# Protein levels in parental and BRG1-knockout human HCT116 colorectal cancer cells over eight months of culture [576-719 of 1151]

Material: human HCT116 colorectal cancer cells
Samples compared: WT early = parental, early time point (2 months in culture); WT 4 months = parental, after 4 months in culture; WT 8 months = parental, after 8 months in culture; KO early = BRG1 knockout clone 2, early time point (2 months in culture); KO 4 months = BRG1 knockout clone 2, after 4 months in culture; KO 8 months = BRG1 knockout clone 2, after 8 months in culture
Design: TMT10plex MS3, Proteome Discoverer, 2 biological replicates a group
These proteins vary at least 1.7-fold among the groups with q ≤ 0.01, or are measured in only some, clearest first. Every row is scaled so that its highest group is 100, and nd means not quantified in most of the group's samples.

SERINC5 – Serine incorporator 5 [WT early = 91, WT 4 months = 100, WT 8 months = 92, KO early = 42, KO 4 months = 49, KO 8 months = 46]
NPC1 – NPC intracellular cholesterol transporter 1 [WT early = 54, WT 4 months = 53, WT 8 months = 49, KO early = 50, KO 4 months = 76, KO 8 months = 100]
PTRHD1 – Putative peptidyl-tRNA hydrolase PTRHD1 [WT early = 56, WT 4 months = 54, WT 8 months = 56, KO early = 91, KO 4 months = 91, KO 8 months = 100]
MCAM – Cell surface glycoprotein MUC18 [WT early = 44, WT 4 months = 49, WT 8 months = 52, KO early = 98, KO 4 months = 92, KO 8 months = 100]
PAPSS1 – Bifunctional 3'-phosphoadenosine 5'-phosphosulfate synthase 1 [WT early = 64, WT 4 months = 58, WT 8 months = 54, KO early = 100, KO 4 months = 93, KO 8 months = 92]
CORO1B – Coronin-1B [WT early = 65, WT 4 months = 59, WT 8 months = 54, KO early = 96, KO 4 months = 100, KO 8 months = 100]
PLEK2 – Pleckstrin-2 [WT early = 90, WT 4 months = 90, WT 8 months = 100, KO early = 45, KO 4 months = 75, KO 8 months = 87]
PTCD2 – Pentatricopeptide repeat-containing protein 2, mitochondrial [WT early = 97, WT 4 months = 100, WT 8 months = 90, KO early = 65, KO 4 months = 59, KO 8 months = 54]
DNM1 – Dynamin-1 [WT early = 44, WT 4 months = 44, WT 8 months = 44, KO early = 100, KO 4 months = 83, KO 8 months = 88]
RPIA – Ribose-5-phosphate isomerase [WT early = 94, WT 4 months = 100, WT 8 months = 99, KO early = 48, KO 4 months = 62, KO 8 months = 70]
EPHX1 – Epoxide hydrolase 1 [WT early = 57, WT 4 months = 54, WT 8 months = 59, KO early = 100, KO 4 months = 86, KO 8 months = 86]
TTYH3 – Protein tweety homolog 3 [WT early = 55, WT 4 months = 51, WT 8 months = 48, KO early = 100, KO 4 months = 91, KO 8 months = 61]
IMPDH2 – Inosine-5'-monophosphate dehydrogenase 2 [WT early = 83, WT 4 months = 85, WT 8 months = 100, KO early = 53, KO 4 months = 59, KO 8 months = 66]
AFG3L2 – Mitochondrial inner membrane m-AAA protease component AFG3L2 [WT early = 59, WT 4 months = 61, WT 8 months = 67, KO early = 52, KO 4 months = 74, KO 8 months = 100]
PEA15 – Astrocytic phosphoprotein PEA-15 [WT early = 51, WT 4 months = 53, WT 8 months = 54, KO early = 76, KO 4 months = 80, KO 8 months = 100]
SWAP70 – Switch-associated protein 70 [WT early = 57, WT 4 months = 56, WT 8 months = 54, KO early = 87, KO 4 months = 88, KO 8 months = 100]
NFATC1 – Nuclear factor of activated T-cells, cytoplasmic 1 [WT early = 55, WT 4 months = 50, WT 8 months = 54, KO early = 61, KO 4 months = 72, KO 8 months = 100]
LHPP – Phospholysine phosphohistidine inorganic pyrophosphate phosphatase [WT early = 55, WT 4 months = 51, WT 8 months = 45, KO early = 100, KO 4 months = 49, KO 8 months = 43]
MSRB2 – Methionine-R-sulfoxide reductase B2, mitochondrial [WT early = 44, WT 4 months = 48, WT 8 months = 46, KO early = 100, KO 4 months = 72, KO 8 months = 60]
ATP2A3 – Sarcoplasmic/endoplasmic reticulum calcium ATPase 3 [WT early = 52, WT 4 months = 48, WT 8 months = 53, KO early = 100, KO 4 months = 85, KO 8 months = 69]
COL6A2 – Collagen alpha-2(VI) chain [WT early = 53, WT 4 months = 51, WT 8 months = 47, KO early = 100, KO 4 months = 71, KO 8 months = 63]
TPP1 – Tripeptidyl-peptidase 1 [WT early = 44, WT 4 months = 44, WT 8 months = 49, KO early = 100, KO 4 months = 66, KO 8 months = 58]
MAN2B1 – Lysosomal alpha-mannosidase [WT early = 49, WT 4 months = 52, WT 8 months = 59, KO early = 100, KO 4 months = 79, KO 8 months = 69]
USP3 – Ubiquitin carboxyl-terminal hydrolase 3 [WT early = 95, WT 4 months = 100, WT 8 months = 98, KO early = 55, KO 4 months = 59, KO 8 months = 59]
BCKDHA – 2-oxoisovalerate dehydrogenase subunit alpha, mitochondrial [WT early = 67, WT 4 months = 63, WT 8 months = 48, KO early = 100, KO 4 months = 82, KO 8 months = 74]
MSRA – Mitochondrial peptide methionine sulfoxide reductase [WT early = 65, WT 4 months = 60, WT 8 months = 54, KO early = 100, KO 4 months = 98, KO 8 months = 89]
PLPP2 – Phospholipid phosphatase 2 [WT early = 100, WT 4 months = 94, WT 8 months = 95, KO early = 48, KO 4 months = 60, KO 8 months = 65]
SOAT1 – Sterol O-acyltransferase 1 [WT early = 57, WT 4 months = 54, WT 8 months = 59, KO early = 80, KO 4 months = 89, KO 8 months = 100]
CDKN2B – Cyclin-dependent kinase 4 inhibitor B [WT early = 28, WT 4 months = 37, WT 8 months = 33, KO early = 57, KO 4 months = 72, KO 8 months = 100]
SMURF2 – E3 ubiquitin-protein ligase SMURF2 [WT early = 74, WT 4 months = 72, WT 8 months = 52, KO early = 100, KO 4 months = 86, KO 8 months = 77]
AMMECR1 – Nuclear protein AMMECR1 [WT early = 100, WT 4 months = 96, WT 8 months = 91, KO early = 38, KO 4 months = 49, KO 8 months = 45]
MTIF2 – Translation initiation factor IF-2, mitochondrial [WT early = 94, WT 4 months = 100, WT 8 months = 99, KO early = 52, KO 4 months = 59, KO 8 months = 56]
MAP1LC3B2 – Microtubule-associated protein 1 light chain 3 beta 2 [WT early = 48, WT 4 months = 52, WT 8 months = 59, KO early = 50, KO 4 months = 70, KO 8 months = 100]
ABCB1 – ATP-dependent translocase ABCB1 [WT early = 37, WT 4 months = 37, WT 8 months = 33, KO early = 51, KO 4 months = 65, KO 8 months = 100]
CPOX – Oxygen-dependent coproporphyrinogen-III oxidase, mitochondrial [WT early = 74, WT 4 months = 76, WT 8 months = 90, KO early = 100, KO 4 months = 73, KO 8 months = 52]
PDCD4 – Programmed cell death protein 4 [WT early = 73, WT 4 months = 80, WT 8 months = 100, KO early = 98, KO 4 months = 62, KO 8 months = 47]
GOSR2 – Golgi SNAP receptor complex member 2 [WT early = 56, WT 4 months = 55, WT 8 months = 50, KO early = 71, KO 4 months = 82, KO 8 months = 100]
LRRC20 – Leucine-rich repeat-containing protein 20 [WT early = 57, WT 4 months = 56, WT 8 months = 52, KO early = 99, KO 4 months = 94, KO 8 months = 100]
APOBEC3C – DNA dC->dU-editing enzyme APOBEC-3C [WT early = 52, WT 4 months = 53, WT 8 months = 47, KO early = 100, KO 4 months = 89, KO 8 months = 75]
AACS – Acetoacetyl-CoA synthetase [WT early = 54, WT 4 months = 53, WT 8 months = 52, KO early = 100, KO 4 months = 99, KO 8 months = 96]
ME1 – NADP-dependent malic enzyme [WT early = 93, WT 4 months = 92, WT 8 months = 100, KO early = 54, KO 4 months = 66, KO 8 months = 81]
PBXIP1 – Pre-B-cell leukemia transcription factor-interacting protein 1 [WT early = 46, WT 4 months = 46, WT 8 months = 48, KO early = 100, KO 4 months = 71, KO 8 months = 62]
CDC42EP4 – Cdc42 effector protein 4 [WT early = 100, WT 4 months = 87, WT 8 months = 91, KO early = 71, KO 4 months = 56, KO 8 months = 52]
LLGL2 – LLGL scribble cell polarity complex component 2 [WT early = 100, WT 4 months = 92, WT 8 months = 88, KO early = 63, KO 4 months = 66, KO 8 months = 51]
MRPL28 – Large ribosomal subunit protein bL28m [WT early = 82, WT 4 months = 79, WT 8 months = 100, KO early = 51, KO 4 months = 78, KO 8 months = 81]
SLC16A3 – Monocarboxylate transporter 4 [WT early = 100, WT 4 months = 100, WT 8 months = 98, KO early = 56, KO 4 months = 61, KO 8 months = 58]
CARNMT1 – Carnosine N-methyltransferase [WT early = 93, WT 4 months = 100, WT 8 months = 98, KO early = 53, KO 4 months = 67, KO 8 months = 71]
KEAP1 – Kelch-like ECH-associated protein 1 [WT early = 86, WT 4 months = 86, WT 8 months = 100, KO early = 51, KO 4 months = 62, KO 8 months = 67]
CD58 – Lymphocyte function-associated antigen 3 [WT early = 62, WT 4 months = 53, WT 8 months = 47, KO early = 100, KO 4 months = 78, KO 8 months = 60]
ABR – Active breakpoint cluster region-related protein [WT early = 74, WT 4 months = 66, WT 8 months = 53, KO early = 100, KO 4 months = 87, KO 8 months = 84]
RAB31 – Ras-related protein Rab-31 [WT early = 72, WT 4 months = 80, WT 8 months = 90, KO early = 44, KO 4 months = 64, KO 8 months = 100]
MID1IP1 – Mid1-interacting protein 1 [WT early = 100, WT 4 months = 98, WT 8 months = 91, KO early = 55, KO 4 months = 59, KO 8 months = 55]
PPP2R3A – Serine/threonine-protein phosphatase 2A regulatory subunit B'' subunit alpha [WT early = 59, WT 4 months = 47, WT 8 months = 52, KO early = 100, KO 4 months = 97, KO 8 months = 92]
PYGB – Glycogen phosphorylase, brain form [WT early = 58, WT 4 months = 61, WT 8 months = 57, KO early = 100, KO 4 months = 61, KO 8 months = 53]
UBE2H – Ubiquitin-conjugating enzyme E2 H [WT early = 100, WT 4 months = 86, WT 8 months = 95, KO early = 63, KO 4 months = 62, KO 8 months = 52]
FERMT1 – Fermitin family homolog 1 [WT early = 88, WT 4 months = 94, WT 8 months = 100, KO early = 60, KO 4 months = 55, KO 8 months = 60]
S100A11 – Protein S100-A11 [WT early = 54, WT 4 months = 62, WT 8 months = 58, KO early = 100, KO 4 months = 90, KO 8 months = 80]
RPS6KA1 – Ribosomal protein S6 kinase alpha-1 [WT early = 87, WT 4 months = 66, WT 8 months = 53, KO early = 73, KO 4 months = 93, KO 8 months = 100]
SIPA1 – Signal-induced proliferation-associated protein 1 [WT early = 54, WT 4 months = 51, WT 8 months = 53, KO early = 100, KO 4 months = 90, KO 8 months = 94]
SERPINH1 – Serpin H1 [WT early = 60, WT 4 months = 55, WT 8 months = 60, KO early = 100, KO 4 months = 89, KO 8 months = 91]
SFXN1 – Sideroflexin-1 [WT early = 54, WT 4 months = 55, WT 8 months = 55, KO early = 100, KO 4 months = 67, KO 8 months = 61]
TXN2 – Thioredoxin, mitochondrial [WT early = 60, WT 4 months = 76, WT 8 months = 100, KO early = 57, KO 4 months = 55, KO 8 months = 48]
FUT8 – Alpha-(1,6)-fucosyltransferase [WT early = 62, WT 4 months = 64, WT 8 months = 50, KO early = 100, KO 4 months = 85, KO 8 months = 73]
MCRIP1 – Mapk-regulated corepressor-interacting protein 1 [WT early = 55, WT 4 months = 54, WT 8 months = 60, KO early = 100, KO 4 months = 88, KO 8 months = 77]
ZC3H8 – Zinc finger CCCH domain-containing protein 8 [WT early = 100, WT 4 months = 100, WT 8 months = 96, KO early = 55, KO 4 months = 54, KO 8 months = 57]
CKAP4 – Cytoskeleton-associated protein 4 [WT early = 65, WT 4 months = 61, WT 8 months = 52, KO early = 100, KO 4 months = 71, KO 8 months = 68]
RAB5B – Ras-related protein Rab-5B [WT early = 59, WT 4 months = 52, WT 8 months = 53, KO early = 100, KO 4 months = 83, KO 8 months = 71]
CPSF7 – Cleavage and polyadenylation specificity factor subunit 7 [WT early = 96, WT 4 months = 99, WT 8 months = 100, KO early = 57, KO 4 months = 57, KO 8 months = 57]
WNT16 – Protein Wnt-16 [WT early = 38, WT 4 months = 54, WT 8 months = 45, KO early = 100, KO 4 months = 54, KO 8 months = 35]
GLIPR2 – Golgi-associated plant pathogenesis-related protein 1 [WT early = 49, WT 4 months = 52, WT 8 months = 60, KO early = 100, KO 4 months = 82, KO 8 months = 82]
MAN2B2 – Epididymis-specific alpha-mannosidase [WT early = 58, WT 4 months = 52, WT 8 months = 37, KO early = 100, KO 4 months = 75, KO 8 months = 64]
UCHL5 – Ubiquitin carboxyl-terminal hydrolase isozyme L5 [WT early = 100, WT 4 months = 95, WT 8 months = 94, KO early = 68, KO 4 months = 59, KO 8 months = 55]
TYMS – Thymidylate synthase [WT early = 60, WT 4 months = 58, WT 8 months = 64, KO early = 52, KO 4 months = 75, KO 8 months = 100]
MOSPD1 – Motile sperm domain-containing protein 1 [WT early = 36, WT 4 months = 40, WT 8 months = 42, KO early = 100, KO 4 months = 99, KO 8 months = 97]
NCBP2AS2 – Protein NCBP2AS2 [WT early = 65, WT 4 months = 76, WT 8 months = 80, KO early = 100, KO 4 months = 61, KO 8 months = 41]
MARCKSL1 – MARCKS-related protein [WT early = 52, WT 4 months = 54, WT 8 months = 53, KO early = 100, KO 4 months = 76, KO 8 months = 59]
CDC20 – Cell division cycle protein 20 homolog [WT early = 96, WT 4 months = 100, WT 8 months = 89, KO early = 52, KO 4 months = 66, KO 8 months = 76]
GM2A – Ganglioside GM2 activator [WT early = 54, WT 4 months = 56, WT 8 months = 53, KO early = 100, KO 4 months = 91, KO 8 months = 90]
ADD1 – Alpha-adducin [WT early = 57, WT 4 months = 56, WT 8 months = 57, KO early = 95, KO 4 months = 100, KO 8 months = 96]
HMGN1 – Non-histone chromosomal protein HMG-14 [WT early = 50, WT 4 months = 54, WT 8 months = 55, KO early = 100, KO 4 months = 87, KO 8 months = 71]
FAM83F – Protein FAM83F [WT early = 99, WT 4 months = 100, WT 8 months = 97, KO early = 48, KO 4 months = 78, KO 8 months = 81]
DHX34 – Probable ATP-dependent RNA helicase DHX34 [WT early = 96, WT 4 months = 97, WT 8 months = 100, KO early = 51, KO 4 months = 57, KO 8 months = 55]
GEMIN5 – Gem-associated protein 5 [WT early = 72, WT 4 months = 86, WT 8 months = 100, KO early = 54, KO 4 months = 58, KO 8 months = 65]
FAM162A – Protein FAM162A [WT early = 86, WT 4 months = 88, WT 8 months = 100, KO early = 77, KO 4 months = 66, KO 8 months = 54]
LIG4 – DNA ligase 4 [WT early = 55, WT 4 months = 57, WT 8 months = 60, KO early = 71, KO 4 months = 88, KO 8 months = 100]
AKAP12 – A-kinase anchor protein 12 [WT early = 57, WT 4 months = 55, WT 8 months = 57, KO early = 85, KO 4 months = 80, KO 8 months = 100]
PALM2AKAP2 – PALM2-AKAP2 fusion protein [WT early = 72, WT 4 months = 89, WT 8 months = 100, KO early = 48, KO 4 months = 55, KO 8 months = 51]
ARHGEF2 – Rho guanine nucleotide exchange factor 2 [WT early = 58, WT 4 months = 62, WT 8 months = 52, KO early = 100, KO 4 months = 70, KO 8 months = 67]
MSH6 – DNA mismatch repair protein Msh6 [WT early = 78, WT 4 months = 79, WT 8 months = 100, KO early = 55, KO 4 months = 57, KO 8 months = 57]
HPCAL1 – Hippocalcin-like protein 1 [WT early = 100, WT 4 months = 84, WT 8 months = 85, KO early = 84, KO 4 months = 73, KO 8 months = 53]
MRPL13 – Large ribosomal subunit protein uL13m [WT early = 93, WT 4 months = 88, WT 8 months = 100, KO early = 53, KO 4 months = 80, KO 8 months = 84]
ACOT7 – Cytosolic acyl coenzyme A thioester hydrolase [WT early = 60, WT 4 months = 59, WT 8 months = 55, KO early = 100, KO 4 months = 85, KO 8 months = 90]
ARPC4 – Actin-related protein 2/3 complex subunit 4 [WT early = 100, WT 4 months = 97, WT 8 months = 91, KO early = 59, KO 4 months = 57, KO 8 months = 57]
AMDHD1 – Probable imidazolonepropionase [WT early = 38, WT 4 months = 49, WT 8 months = 46, KO early = 100, KO 4 months = 77, KO 8 months = 64]
ZNF428 – Zinc finger protein 428 [WT early = 50, WT 4 months = 53, WT 8 months = 54, KO early = 100, KO 4 months = 81, KO 8 months = 68]
SLC27A1 – Long-chain fatty acid transport protein 1 [WT early = 21, WT 4 months = 37, WT 8 months = 39, KO early = 100, KO 4 months = 52, KO 8 months = 47]
ECE1 – Endothelin-converting enzyme 1 [WT early = 70, WT 4 months = 66, WT 8 months = 54, KO early = 100, KO 4 months = 99, KO 8 months = 98]
S100A6 – Protein S100-A6 [WT early = 77, WT 4 months = 79, WT 8 months = 61, KO early = 100, KO 4 months = 80, KO 8 months = 54]
RHOF – Rho-related GTP-binding protein RhoF [WT early = 98, WT 4 months = 100, WT 8 months = 98, KO early = 57, KO 4 months = 67, KO 8 months = 57]
LIAS – Lipoyl synthase, mitochondrial [WT early = 72, WT 4 months = 86, WT 8 months = 100, KO early = 52, KO 4 months = 60, KO 8 months = 70]
IRF3 – Interferon regulatory factor 3 [WT early = 56, WT 4 months = 54, WT 8 months = 60, KO early = 100, KO 4 months = 85, KO 8 months = 75]
CORO1C – Coronin-1C [WT early = 59, WT 4 months = 60, WT 8 months = 56, KO early = 100, KO 4 months = 94, KO 8 months = 91]
NDUFAF2 – NADH dehydrogenase [ubiquinone] 1 alpha subcomplex assembly factor 2 [WT early = 86, WT 4 months = 93, WT 8 months = 100, KO early = 52, KO 4 months = 59, KO 8 months = 58]
PEX11B – Peroxisomal membrane protein 11B [WT early = 62, WT 4 months = 59, WT 8 months = 54, KO early = 100, KO 4 months = 72, KO 8 months = 63]
FLYWCH2 – FLYWCH family member 2 [WT early = 53, WT 4 months = 56, WT 8 months = 59, KO early = 100, KO 4 months = 88, KO 8 months = 67]
IFRD2 – Interferon-related developmental regulator 2 [WT early = 88, WT 4 months = 95, WT 8 months = 100, KO early = 50, KO 4 months = 54, KO 8 months = 63]
ASAP1 – Arf-GAP with SH3 domain, ANK repeat and PH domain-containing protein 1 [WT early = 58, WT 4 months = 57, WT 8 months = 53, KO early = 100, KO 4 months = 83, KO 8 months = 96]
NARS1 – Asparagine--tRNA ligase, cytoplasmic [WT early = 59, WT 4 months = 60, WT 8 months = 59, KO early = 54, KO 4 months = 74, KO 8 months = 100]
MRPL16 – Large ribosomal subunit protein uL16m [WT early = 93, WT 4 months = 89, WT 8 months = 100, KO early = 53, KO 4 months = 87, KO 8 months = 90]
CPNE7 – Copine-7 [WT early = 86, WT 4 months = 78, WT 8 months = 95, KO early = 100, KO 4 months = 63, KO 8 months = 54]
RXRB – Retinoic acid receptor RXR-beta [WT early = 100, WT 4 months = 93, WT 8 months = 85, KO early = 52, KO 4 months = 51, KO 8 months = 53]
ACADS – Short-chain specific acyl-CoA dehydrogenase, mitochondrial [WT early = 53, WT 4 months = 54, WT 8 months = 68, KO early = 100, KO 4 months = 72, KO 8 months = 61]
HSD17B11 – Estradiol 17-beta-dehydrogenase 11 [WT early = 58, WT 4 months = 57, WT 8 months = 60, KO early = 100, KO 4 months = 96, KO 8 months = 87]
PRCP – Lysosomal Pro-X carboxypeptidase [WT early = 52, WT 4 months = 53, WT 8 months = 54, KO early = 100, KO 4 months = 79, KO 8 months = 77]
ARPIN – Arpin [WT early = 67, WT 4 months = 65, WT 8 months = 54, KO early = 100, KO 4 months = 92, KO 8 months = 100]
TPST1 – Protein-tyrosine sulfotransferase 1 [WT early = 45, WT 4 months = 50, WT 8 months = 49, KO early = 87, KO 4 months = 79, KO 8 months = 100]
BCL2L13 – Bcl-2-like protein 13 [WT early = 57, WT 4 months = 57, WT 8 months = 62, KO early = 96, KO 4 months = 87, KO 8 months = 100]
ZNF618 – Zinc finger protein 618 [WT early = 50, WT 4 months = 45, WT 8 months = 46, KO early = 100, KO 4 months = 68, KO 8 months = 50]
CHEK1 – Serine/threonine-protein kinase Chk1 [WT early = 98, WT 4 months = 100, WT 8 months = 96, KO early = 55, KO 4 months = 70, KO 8 months = 78]
NF2 – Merlin [WT early = 69, WT 4 months = 70, WT 8 months = 55, KO early = 99, KO 4 months = 91, KO 8 months = 100]
MAP1A – Microtubule-associated protein 1A [WT early = 61, WT 4 months = 56, WT 8 months = 54, KO early = 100, KO 4 months = 93, KO 8 months = 95]
GPATCH4 – G patch domain-containing protein 4 [WT early = 89, WT 4 months = 97, WT 8 months = 100, KO early = 56, KO 4 months = 62, KO 8 months = 70]
TOR4A – Torsin-4A [WT early = 64, WT 4 months = 64, WT 8 months = 55, KO early = 96, KO 4 months = 100, KO 8 months = 99]
UGT8 – 2-hydroxyacylsphingosine 1-beta-galactosyltransferase [WT early = 98, WT 4 months = 100, WT 8 months = 78, KO early = 47, KO 4 months = 62, KO 8 months = 69]
PAK1 – Serine/threonine-protein kinase PAK 1 [WT early = 61, WT 4 months = 57, WT 8 months = 56, KO early = 100, KO 4 months = 92, KO 8 months = 92]
RAB43 – Ras-related protein Rab-43 [WT early = 52, WT 4 months = 47, WT 8 months = 47, KO early = 88, KO 4 months = 100, KO 8 months = 98]
TNS3 – Tensin-3 [WT early = 71, WT 4 months = 65, WT 8 months = 54, KO early = 86, KO 4 months = 100, KO 8 months = 90]
PSAP – Prosaposin [WT early = 58, WT 4 months = 55, WT 8 months = 52, KO early = 100, KO 4 months = 78, KO 8 months = 72]
JAK1 – Tyrosine-protein kinase JAK1 [WT early = 74, WT 4 months = 67, WT 8 months = 50, KO early = 77, KO 4 months = 86, KO 8 months = 100]
ENOSF1 – Mitochondrial enolase superfamily member 1 [WT early = 91, WT 4 months = 87, WT 8 months = 82, KO early = 54, KO 4 months = 76, KO 8 months = 100]
BLVRA – Biliverdin reductase A [WT early = 55, WT 4 months = 57, WT 8 months = 58, KO early = 100, KO 4 months = 89, KO 8 months = 82]
NTAN1 – Protein N-terminal asparagine amidohydrolase [WT early = 51, WT 4 months = 60, WT 8 months = 48, KO early = 96, KO 4 months = 100, KO 8 months = 96]
PPT2 – Lysosomal thioesterase PPT2 [WT early = 51, WT 4 months = 50, WT 8 months = 40, KO early = 100, KO 4 months = 71, KO 8 months = 80]
MRPL19 – Large ribosomal subunit protein bL19m [WT early = 90, WT 4 months = 91, WT 8 months = 100, KO early = 54, KO 4 months = 75, KO 8 months = 80]
MACROD1 – ADP-ribose glycohydrolase MACROD1 [WT early = 100, WT 4 months = 82, WT 8 months = 56, KO early = 89, KO 4 months = 55, KO 8 months = 51]
COX15 – Heme A synthase COX15 [WT early = 90, WT 4 months = 94, WT 8 months = 100, KO early = 94, KO 4 months = 63, KO 8 months = 56]
DOP1B – Protein DOP1B [WT early = 43, WT 4 months = 49, WT 8 months = 49, KO early = 100, KO 4 months = 80, KO 8 months = 70]
ARSB – Arylsulfatase B [WT early = 46, WT 4 months = 49, WT 8 months = 39, KO early = 100, KO 4 months = 72, KO 8 months = 78]
TIMM21 – Mitochondrial import inner membrane translocase subunit Tim21 [WT early = 59, WT 4 months = 63, WT 8 months = 70, KO early = 52, KO 4 months = 72, KO 8 months = 100]
SMC3 – Structural maintenance of chromosomes protein 3 [WT early = 75, WT 4 months = 88, WT 8 months = 100, KO early = 59, KO 4 months = 59, KO 8 months = 56]
GALNS – N-acetylgalactosamine-6-sulfatase [WT early = 61, WT 4 months = 57, WT 8 months = 54, KO early = 100, KO 4 months = 93, KO 8 months = 79]
DBN1 – Drebrin [WT early = 57, WT 4 months = 55, WT 8 months = 57, KO early = 100, KO 4 months = 71, KO 8 months = 63]
MYL6B – Myosin light chain 6B [WT early = 55, WT 4 months = 55, WT 8 months = 54, KO early = 100, KO 4 months = 83, KO 8 months = 86]
BZW2 – eIF5-mimic protein 1 [WT early = 100, WT 4 months = 95, WT 8 months = 90, KO early = 57, KO 4 months = 61, KO 8 months = 59]